## Proteome of human primary hepatocyte spheroids formed with fetal bovine serum or an animal-free substitute over three weeks, with uncultured hepatocytes (rows 1–392 of 1176)

Cryopreserved primary human hepatocytes from a single donor were measured straight after thawing, in suspension, and as 3D spheroids after one, two and three weeks of culture. Spheroids formed during the first week in a normoglycemic chemically defined medium supplemented either with fetal bovine serum or with an animal-free serum substitute. After that week both were kept in the same unsupplemented medium. Primary hepatocytes tend to lose some liver-specific functions in culture, and 3D spheroids are used to slow this loss.

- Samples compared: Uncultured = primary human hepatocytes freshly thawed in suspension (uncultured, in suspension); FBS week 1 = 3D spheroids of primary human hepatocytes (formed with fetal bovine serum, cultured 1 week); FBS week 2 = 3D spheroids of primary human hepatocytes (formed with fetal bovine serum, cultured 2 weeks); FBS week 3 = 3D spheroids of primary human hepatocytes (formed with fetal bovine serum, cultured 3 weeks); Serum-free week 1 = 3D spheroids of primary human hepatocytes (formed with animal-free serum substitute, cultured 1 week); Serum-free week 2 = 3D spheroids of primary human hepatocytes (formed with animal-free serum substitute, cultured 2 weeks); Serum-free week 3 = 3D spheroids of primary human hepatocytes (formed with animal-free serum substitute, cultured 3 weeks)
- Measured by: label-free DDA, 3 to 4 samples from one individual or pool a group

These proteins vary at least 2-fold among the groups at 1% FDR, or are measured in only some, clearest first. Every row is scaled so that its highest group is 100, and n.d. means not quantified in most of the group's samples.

gene_name,accession,Uncultured,FBS week 1,FBS week 2,FBS week 3,Serum-free week 1,Serum-free week 2,Serum-free week 3
CLU,P10909,<1,40,83,96,25,76,100
FLNA,P21333,2,94,99,100,80,67,75
VTN,P04004,2,37,80,100,25,67,70
AHSG,P02765,<1,8,47,100,4,7,8
KRT7,P08729,<1,14,22,30,55,98,100
APOA5,Q6Q788,1,46,51,42,75,92,100
ANXA1,P04083,1,18,28,30,100,73,71
ANXA2/ANXA2P2,P07355,3,73,90,84,100,89,79
APOE,P02649,3,31,83,100,19,42,64
AKR1B10,O60218,2,70,78,76,43,100,91
SPP2,Q13103,2,35,82,100,2,36,49
FN1,P02751,3,72,100,100,68,85,78
SAA4,P35542,3,100,63,90,80,61,70
FGL1,Q08830,3,43,92,100,61,85,84
ITGAV,P06756,3,52,60,62,88,78,100
PLOD2,O00469,3,35,34,42,100,69,83
ANGPTL3,Q9Y5C1,1,20,68,100,2,9,17
CAPN2,P17655,4,55,73,88,99,100,99
ADH4,P08319,100,24,9,6,15,8,7
S100A11,P31949,2,20,36,42,100,80,59
APOC2,P02655,6,66,83,100,41,52,78
APOB,P04114,6,33,46,51,73,86,100
APOA2,P02652,3,16,30,34,38,71,100
HABP2,Q14520,2,12,33,100,5,8,13
VIM,P08670,5,36,93,100,26,22,26
SDCBP,O00560,2,32,68,100,57,66,81
LIPC,P11150,5,45,100,78,31,59,66
SERPINA10,Q9UK55,n.d.,3,36,100,2,2,4
ADH1A,P07327,100,18,11,10,12,8,6
UROC1,Q96N76,100,20,9,8,12,8,8
S100A14,Q9HCY8,3,38,35,44,100,50,50
SERPINE1,P05121,7,59,66,76,73,90,100
CTH,P32929,100,22,11,9,19,13,10
S100A16,Q96FQ6,6,46,42,45,100,68,58
APCS,P02743,10,46,79,100,50,78,81
SORD,Q00796,100,29,16,13,21,15,15
VNN1,O95497,11,49,73,80,87,100,82
ADH6,P28332,100,28,14,12,15,10,10
S100A6,P06703,2,31,33,42,48,72,100
PCK1,P35558,75,39,13,9,100,20,12
APOA1,P02647,9,18,47,91,23,45,100
KNG1,P01042,11,15,68,100,8,13,21
C8G,P07360,8,28,75,82,29,83,100
MVP,Q14764,13,81,90,100,63,78,96
CEACAM1,P13688,11,36,56,58,100,99,100
PYGL,P06737,100,29,16,12,13,11,13
DPYS,Q14117,100,27,17,12,16,14,15
EHD4,Q9H223,7,83,89,100,66,65,71
SELENBP1,Q13228,100,35,21,16,22,15,14
AOX1,Q06278,100,26,17,12,23,19,17
BHMT,Q93088,100,25,13,11,18,16,14
FBP1,P09467,100,25,15,13,15,11,13
DPP4,P27487,15,49,97,100,57,66,72
ADH1B,P00325,100,29,20,21,15,12,12
FGB,P02675,14,47,78,100,55,64,63
FABP5,Q01469,n.d.,46,83,100,n.d.,7,9
ANXA3,P12429,n.d.,6,6,7,100,65,59
HKDC1,Q2TB90,15,20,59,100,40,72,90
PSAP,P07602,14,63,100,88,54,87,87
SNCG,O76070,n.d.,20,8,7,100,72,21
LGALS3,P17931,3,16,74,100,n.d.,13,17
PSAT1,Q9Y617,100,28,20,29,18,12,20
IQGAP1,P46940,8,53,76,83,100,72,78
F2,P00734,7,38,81,100,49,78,87
APOC3,P02656,13,53,69,100,24,33,64
SDSL,Q96GA7,38,52,23,15,100,43,31
COL18A1,P39060,16,65,98,100,32,65,56
NDRG2,Q9UN36,100,24,18,13,21,19,17
BHMT2,Q9H2M3,100,28,16,13,16,13,14
S100A10,P60903,7,78,61,66,100,68,45
HPX,P02790,16,9,5,4,100,62,63
ALAD,P13716,100,25,19,16,17,14,17
TSKU,Q8WUA8,n.d.,17,35,38,37,94,100
TKFC,Q3LXA3,100,31,19,18,16,14,17
SDS,P20132,4,2,2,<1,100,10,11
SEC14L2,O76054,100,38,22,18,36,26,23
SOD1,P00441,100,38,23,20,24,16,15
PHGDH,O43175,100,31,24,19,24,22,24
XDH,P47989,100,28,18,13,21,25,15
UPB1,Q9UBR1,100,24,18,20,12,18,23
RGN,Q15493,100,30,17,17,17,15,16
CMBL,Q96DG6,100,32,20,22,20,19,24
ITGA2,P17301,n.d.,8,13,13,94,95,100
KRT19,P08727,5,7,10,20,46,100,94
FABP4,P15090,n.d.,6,79,100,n.d.,n.d.,10
SPTBN2,O15020,100,17,14,13,18,18,17
HRG,P04196,8,100,52,40,92,58,35
AGL,P35573,100,44,34,26,24,21,23
PBLD,P30039,100,35,28,20,26,27,26
F9,P00740,25,17,58,100,10,26,37
GPD1,P21695,100,38,25,28,22,19,25
SOD2,P04179,15,63,56,69,78,84,100
SQOR,Q9Y6N5,21,41,56,62,80,91,100
PKLR,P30613,100,33,20,23,19,20,25
PROC,P04070,10,26,67,100,15,30,34
APOL1,O14791,n.d.,27,71,100,14,22,28
AKR1D1,P51857,100,35,25,21,20,21,22
SQSTM1,Q13501,9,52,50,98,100,73,79
GNMT,Q14749,100,29,22,17,25,25,26
RAB32,Q13637,20,54,78,100,55,59,66
ARG1,P05089,100,52,34,28,24,15,19
TAGLN2,P37802,17,94,75,55,100,63,56
PGM1,P36871,100,36,25,20,28,23,22
ANXA11,P50995,21,71,93,100,72,84,90
ASPDH,A6ND91,100,30,16,17,18,17,16
LCP1,P13796,10,46,96,100,32,23,25
ACOT9,Q9Y305,20,49,73,100,66,76,90
HAL,P42357,22,43,22,15,100,64,47
SHMT1,P34896,100,38,21,20,21,18,23
TUBB8,Q3ZCM7,100,95,19,7,61,22,9
RBBP9,O75884,100,29,19,16,23,13,8
EPPK1,P58107,15,39,92,100,10,26,54
PKM,P14618,8,60,74,100,78,58,51
ADH1C,P00326,100,35,22,24,15,19,18
MTHFD1,P11586,100,38,30,25,31,31,32
CYP2C8,P10632,100,39,28,19,35,35,26
NAPRT,Q6XQN6,100,34,23,18,28,18,18
KHK,P50053,100,36,26,24,24,25,27
APLP2,Q06481,n.d.,14,46,100,10,25,34
GPT,P24298,100,50,33,23,38,20,20
AFM,P43652,24,20,7,11,100,55,66
DCXR,Q7Z4W1,100,36,30,22,31,29,30
COBLL1,Q53SF7,100,12,6,8,11,10,5
ITIH2,P19823,19,57,71,100,43,65,69
AKR1C2,P52895,45,100,32,34,42,17,21
ALB,P02768,16,15,12,15,100,51,49
HGD,Q93099,100,55,28,25,72,34,26
IGFBP1,P08833,n.d.,16,44,67,34,97,100
CAT,P04040,100,36,27,25,30,26,29
ALDH8A1,Q9H2A2,100,41,38,31,25,31,36
FGG,P02679,20,44,74,100,49,59,64
ACO1,P21399,100,42,28,24,33,29,31
ALDOC,P09972,100,27,19,23,21,21,23
HPD,P32754,100,60,35,33,27,20,28
SUOX,P51687,100,45,31,22,38,34,30
FAH,P16930,100,37,24,23,26,20,22
INHBE,P58166,n.d.,22,67,100,8,16,59
GPHN,Q9NQX3,100,13,10,9,8,9,11
AKAP12,Q02952,n.d.,5,n.d.,n.d.,100,27,12
P4HA1,P13674,11,32,37,28,100,95,69
BAIAP2L1,Q9UHR4,17,74,77,67,100,90,68
MYO1C,O00159,28,78,100,85,85,87,91
PROS1,P07225,n.d.,30,80,100,19,34,36
GGT1/GGT2P/GGT3P,P19440,20,72,82,74,68,100,90
KRT18,P05783,24,61,85,100,68,81,85
FASN,P49327,100,29,23,29,23,36,51
GALT,P07902,100,37,29,30,24,22,29
KRT8,P05787,28,69,88,100,71,87,88
GSTA1,P08263,100,34,20,18,23,24,23
PAICS,P22234,100,40,27,25,26,22,24
ASL,P04424,100,61,29,23,64,48,37
TGM2,P21980,42,46,33,30,100,67,59
TXNRD1,Q16881,18,43,34,29,100,50,37
ABRACL,Q9P1F3,17,73,89,100,74,63,80
SH3BGRL3,Q9H299,11,47,40,48,100,68,42
ADSS1,Q8N142,100,26,17,12,18,15,14
DLAT,P10515,27,71,85,100,65,79,91
ABHD14B,Q96IU4,100,36,24,19,35,26,24
CYP2B6,P20813,100,51,29,14,34,25,22
DHRS1,Q96LJ7,100,35,32,25,32,31,31
A1BG,P04217,100,15,14,11,68,46,75
CA2,P00918,100,42,23,18,38,48,34
GPNMB,Q14956,n.d.,n.d.,43,100,n.d.,5,10
TGFBI,Q15582,n.d.,85,100,77,27,47,58
TF,P02787,76,23,21,42,20,48,100
MBL2,P11226,100,28,20,21,35,31,26
COX6A1,P12074,100,34,15,10,34,20,17
ASS1,P00966,100,42,30,29,30,23,26
RRAS2,P62070,19,64,75,100,70,77,79
SULT1B1,O43704,100,31,19,22,22,23,29
NEU1,Q99519,17,55,74,87,70,86,100
PNP,P00491,100,41,13,12,50,25,19
AKR1C1,Q04828,44,100,70,78,56,32,36
CYP4A11,Q02928,100,31,34,23,32,35,40
MFGE8,Q08431,n.d.,19,32,24,62,85,100
PEBP1,P30086,100,34,22,19,22,20,21
ICAM1,P05362,24,70,72,61,100,90,90
CHP1,Q99653,17,38,41,60,81,100,85
QDPR,P09417,100,43,30,29,38,29,29
DENND5A,Q6IQ26,n.d.,100,n.d.,6,9,n.d.,n.d.
FBXO2,Q9UK22,39,100,82,72,22,19,35
MGMT,P16455,100,26,19,16,15,19,20
PLOD3,O60568,22,49,75,100,70,64,78
DBI,P07108,100,35,23,24,25,22,22
FGGY,Q96C11,100,24,17,14,18,17,19
H1-2,P16403,100,40,44,29,30,33,21
STOM,P27105,27,43,81,100,44,51,69
RIDA,P52758,100,45,34,26,28,23,27
AMDHD1,Q96NU7,100,35,16,10,18,15,14
LAP3,P28838,100,41,35,28,30,30,28
HPGD,P15428,100,32,37,39,22,31,44
HLA-B,P01889,24,64,86,73,100,83,87
FGA,P02671,20,42,64,100,52,61,57
PCBD1,P61457,100,31,22,24,19,20,26
A2M,P01023,19,34,41,30,69,100,51
FABP1,P07148,100,33,21,20,29,29,28
APOC1,P02654,n.d.,47,65,100,21,26,48
ALDOB,P05062,100,50,30,39,22,24,27
NIT2,Q9NQR4,100,42,32,30,31,25,29
RBKS,Q9H477,100,41,28,20,39,32,31
FMO3,P31513,100,41,37,25,35,37,37
GNPNAT1,Q96EK6,100,50,28,16,43,34,24
GYS2,P54840,100,44,36,22,34,32,29
BBOX1,O75936,100,8,n.d.,6,5,7,9
SLC27A4,Q6P1M0,17,64,78,63,100,89,93
MVK,Q03426,100,39,36,44,29,29,41
PSME1,Q06323,100,42,31,29,33,29,28
GRHPR,Q9UBQ7,100,43,33,25,41,33,30
ADK,P55263,100,48,31,30,36,27,29
CYP2A6,P11509,100,51,38,29,48,49,41
RPS5,P46782,100,40,27,23,40,31,17
HLA-A,P04439,34,75,97,88,97,96,100
DDT/DDTL,P30046,100,37,21,19,28,21,24
DHRS7B,Q6IAN0,27,50,100,90,63,81,87
CLIC1,O00299,24,76,60,57,100,67,55
GNA13,Q14344,17,96,100,99,87,72,70
EHD1,Q9H4M9,30,69,56,53,100,88,78
ATP6V0D1,P61421,29,49,84,90,97,99,100
DPYSL2,Q16555,39,57,74,100,28,38,55
LPIN2,Q92539,21,61,40,39,100,40,32
APP,P05067,n.d.,20,50,100,15,29,46
HAAO,P46952,100,39,35,27,25,27,30
SPP1,P10451,n.d.,13,79,100,n.d.,n.d.,n.d.
SLC2A2,P11168,100,14,19,11,13,21,26
UGP2,Q16851,100,47,38,41,27,27,34
IDH3B,O43837,26,48,61,77,63,87,100
TTC36,A6NLP5,100,6,n.d.,n.d.,n.d.,n.d.,n.d.
ANGPTL4,Q9BY76,n.d.,22,34,18,56,80,100
PSMB8,P28062,100,37,30,16,30,27,23
PLIN1,O60240,100,4,n.d.,n.d.,n.d.,n.d.,n.d.
HAGH,Q16775,100,33,29,34,26,29,29
FTCD,O95954,100,40,35,28,24,30,33
CPM,P14384,n.d.,37,31,27,100,77,71
HSD17B6,O14756,100,34,35,24,33,33,34
ECHDC2,Q86YB7,100,52,39,30,45,34,37
CP,P00450,32,30,31,23,95,100,83
ADI1,Q9BV57,100,68,33,22,44,34,32
TTPA,P49638,100,32,33,19,18,18,21
S100A13,Q99584,20,66,49,45,100,93,70
EPHX2,P34913,100,51,39,29,39,36,36
ACOT8,O14734,29,45,71,80,65,85,100
ASPG,Q86U10,100,18,14,12,16,14,17
RPL32,P62910,100,58,29,24,73,36,20
ZMPSTE24,O75844,32,59,93,100,59,73,86
GPD2,P43304,21,38,58,62,71,89,100
FAM3C,Q92520,17,57,39,37,100,68,73
SULT2A1,Q06520,100,59,37,29,41,49,50
PLIN2,Q99541,23,16,31,29,100,76,80
PDHX,O00330,32,53,74,100,67,86,100
STBD1,O95210,54,61,95,100,36,43,63
GAPDH,P04406,100,61,30,29,63,39,35
LBP,P18428,n.d.,19,41,38,71,73,100
CRYM,Q14894,46,64,100,92,16,29,31
PRDX6,P30041,100,63,34,27,52,31,29
TFR2,Q9UP52,100,25,22,18,21,24,27
ALDH1L1,O75891,100,67,48,38,32,37,42
LHPP,Q9H008,100,27,13,14,12,11,13
ITGB5,P18084,17,64,69,71,92,78,100
PSME3,P61289,28,89,75,86,100,91,84
YWHAH,Q04917,28,100,77,76,86,61,52
GPT2,Q8TD30,19,41,54,54,100,55,71
CTSA,P10619,25,56,88,90,80,83,100
GCLC,P48506,100,45,43,50,27,28,33
CYP2E1,P05181,100,46,35,25,37,36,36
LGALS1,P09382,58,57,37,25,100,60,42
PRPS1,P60891,100,40,30,29,31,28,26
FUOM,A2VDF0,100,29,34,32,21,22,28
PRDX2,P32119,100,45,31,32,42,33,29
LAMP2,P13473,23,65,94,100,57,69,97
ZYX,Q15942,22,87,88,100,90,74,61
SEC14L4,Q9UDX3,100,n.d.,11,n.d.,n.d.,n.d.,12
GCHFR,P30047,100,26,18,13,18,19,13
ACSL1,P33121,100,49,42,33,52,44,46
SULT1A1,P50225,100,64,41,34,48,46,46
GCAT,O75600,100,42,28,30,44,33,21
GATM,P50440,100,43,39,35,38,31,35
HSPB1,P04792,43,72,89,100,32,47,74
MRPS35,P82673,28,72,71,100,72,90,94
APOD,P05090,100,26,25,26,37,39,34
ACAT2,Q9BWD1,100,48,35,44,37,24,35
DPYD,Q12882,100,12,n.d.,n.d.,n.d.,10,11
DLST,P36957,32,55,68,80,66,91,100
CYP2D6/CYP2D7,P10635,100,48,44,27,33,41,42
SFN,P31947,n.d.,48,19,33,100,40,22
TLN1,Q9Y490,41,70,50,43,100,78,65
PNPO,Q9NVS9,100,41,35,32,31,34,35
APOM,O95445,18,100,88,74,49,61,73
NT5DC1,Q5TFE4,100,27,22,31,20,22,27
COMTD1,Q86VU5,24,35,86,74,57,86,100
GSTT1,P30711,100,43,31,24,28,30,29
AIG1,Q9NVV5,100,21,33,n.d.,20,16,13
COLGALT1,Q8NBJ5,25,55,75,100,60,73,86
AKR1A1,P14550,100,41,31,30,29,30,31
NCSTN,Q92542,23,66,75,75,80,71,100
AHCY,P23526,100,47,38,37,37,40,33
RP2,O75695,24,65,67,50,100,70,78
C3,P01024,41,49,86,100,34,53,58
SLCO1B3,Q9NPD5,100,n.d.,16,11,39,25,35
ORM1,P02763,100,57,52,47,23,30,42
SRM,P19623,27,78,60,56,100,61,62
MTFP1,Q9UDX5,23,46,55,61,54,86,100
GGCT,O75223,100,34,22,18,35,24,22
ACY1,Q03154,100,53,31,31,40,36,35
LDHA,P00338,100,65,39,38,62,37,30
GPX1,P07203,89,35,35,30,100,83,60
HSD17B13,Q7Z5P4,100,67,62,53,32,40,44
ITIH3,Q06033,n.d.,46,98,94,34,70,100
TFRC,P02786,33,87,92,100,67,63,74
MT-CYB,P00156,27,72,97,90,61,86,100
F10,P00742,n.d.,46,80,100,12,22,n.d.
SCRN2,Q96FV2,100,30,13,n.d.,14,13,18
MAT2A,P31153,100,46,26,26,49,50,47
NDUFA4,O00483,100,56,47,28,55,37,26
SULT1E1,P49888,100,17,n.d.,10,8,n.d.,8
PHYH,O14832,100,34,33,25,29,32,33
CYP2C9,P11712,100,50,43,30,39,48,40
ERGIC2,Q96RQ1,15,50,49,90,43,61,100
CCDC90B,Q9GZT6,32,58,78,95,58,80,100
OAF,Q86UD1,n.d.,19,46,46,28,77,100
TPP2,P29144,100,42,28,31,39,35,32
FTH1,P02794,100,26,50,82,29,41,58
MGLL,Q99685,83,57,33,36,100,55,51
CYP2C19,P33261,100,28,26,24,27,31,32
PARK7,Q99497,100,52,34,31,47,35,31
DMGDH,Q9UI17,100,48,44,37,42,38,42
AGXT,P21549,100,66,45,30,58,54,47
RPL30,P62888,100,66,31,30,55,43,27
GNG12,Q9UBI6,24,84,100,85,82,88,73
ASB9,Q96DX5,100,n.d.,n.d.,n.d.,n.d.,22,16
SDHC,Q99643,100,41,12,23,48,39,22
ALDOA,P04075,30,69,45,51,100,50,41
HINT1,P49773,100,54,24,23,40,32,27
AFMID,Q63HM1,100,44,29,25,33,33,30
IDH3A,P50213,38,62,77,85,96,97,100
GBA3,Q9H227,100,47,41,21,39,47,41
PHKA2,P46019,100,16,15,13,14,14,18
GMPPB,Q9Y5P6,100,45,28,19,51,33,24
NDUFS6,O75380,100,54,43,46,47,39,20
CGNL1,Q0VF96,100,20,17,11,10,25,17
SCLY,Q96I15,100,55,42,33,40,39,35
HSPH1,Q92598,37,100,96,94,94,87,80
HMGCS2,P54868,100,46,45,37,54,45,50
SULT1A3/SULT1A4,P0DMM9,89,100,49,72,41,27,57
HEXA,P06865,30,55,86,81,73,100,94
HTATIP2,Q9BUP3,35,77,75,79,100,95,93
MYO1B,O43795,39,80,100,84,61,66,67
H1-0,P07305,100,36,44,29,32,33,23
ADHFE1,Q8IWW8,100,52,40,29,50,35,36
NUCB2,P80303,29,62,63,100,66,77,69
SSBP1,Q04837,29,71,82,100,80,86,87
MRPS23,Q9Y3D9,33,60,78,90,70,87,100
SDC4,P31431,n.d.,19,47,100,31,44,49
GSTZ1,O43708,100,47,36,33,35,33,34
HIGD1A,Q9Y241,23,31,76,81,87,90,100
VDAC2,P45880,33,60,66,66,100,90,89
RBP4,P02753,100,47,52,60,36,32,33
UGT2B4,P06133,79,81,100,98,42,48,59
APOF,Q13790,n.d.,20,n.d.,n.d.,28,100,65
LARS2,Q15031,26,44,59,60,65,66,100
VDAC1,P21796,37,52,80,82,65,86,100
PALMD,Q9NP74,100,65,96,83,34,42,42
TTC38,Q5R3I4,100,51,38,32,36,33,31
HTRA1,Q92743,n.d.,37,57,54,33,76,100
GDF15,Q99988,n.d.,19,30,39,61,87,100
RDH16,O75452,100,39,34,29,33,36,39
PRCP,P42785,28,75,94,100,65,85,90
MYH9,P35579,35,85,100,88,73,84,75
GPI,P06744,100,58,30,32,47,33,35
PLG,P00747,26,42,71,65,41,100,81
IDH1,O75874,100,49,38,35,44,47,48
CARHSP1,Q9Y2V2,100,51,49,46,34,39,45
PDHB,P11177,38,58,78,86,70,86,100
BZW1,Q7L1Q6,33,60,58,56,100,75,66
LIPA,P38571,25,62,100,99,71,63,79
CES1,P23141,100,44,49,55,37,38,43
C11orf54,Q9H0W9,100,59,43,39,28,31,40
DDAH1,O94760,100,42,31,30,36,34,35
GARS1,P41250,39,100,79,99,100,79,80
LDHB,P07195,76,65,73,100,38,21,28
MYL6,P60660,39,74,100,79,70,73,66
TM9SF3,Q9HD45,36,66,69,57,100,78,76
AKR1C4,P17516,100,49,45,44,37,39,40
XYLB,O75191,100,39,35,34,31,31,36
PIN4,Q9Y237,100,32,36,20,n.d.,25,23
CRYL1,Q9Y2S2,100,53,39,36,36,38,40
SLCO2B1,O94956,100,n.d.,26,23,n.d.,19,n.d.
NDRG1,Q92597,100,33,29,39,58,28,34
CES3,Q6UWW8,100,28,21,n.d.,18,18,18
QPRT,Q15274,100,37,25,29,30,27,35
ACOX3,O15254,40,68,91,100,57,66,88
ABCB1,P08183,36,82,85,83,97,100,90
TCIRG1,Q13488,23,26,59,65,95,94,100

Alcohol dehydrogenases ADH1A and ADH4 and urocanate hydratase are highest in uncultured hepatocytes and fall several-fold in all spheroids, while keratin 7 rises with time in culture and vimentin rises over the weeks in serum-formed spheroids, consistent with partial dedifferentiation. Several secreted liver proteins, including alpha-2-HS-glycoprotein, angiopoietin-related protein 3, factor VII-activating protease and protein Z-dependent protease inhibitor, increase over the weeks in serum-formed spheroids but stay much lower in serum-free ones. All samples come from one donor, and bovine serum proteins that share peptides with their human counterparts cannot be fully excluded from the serum-formed spheroids.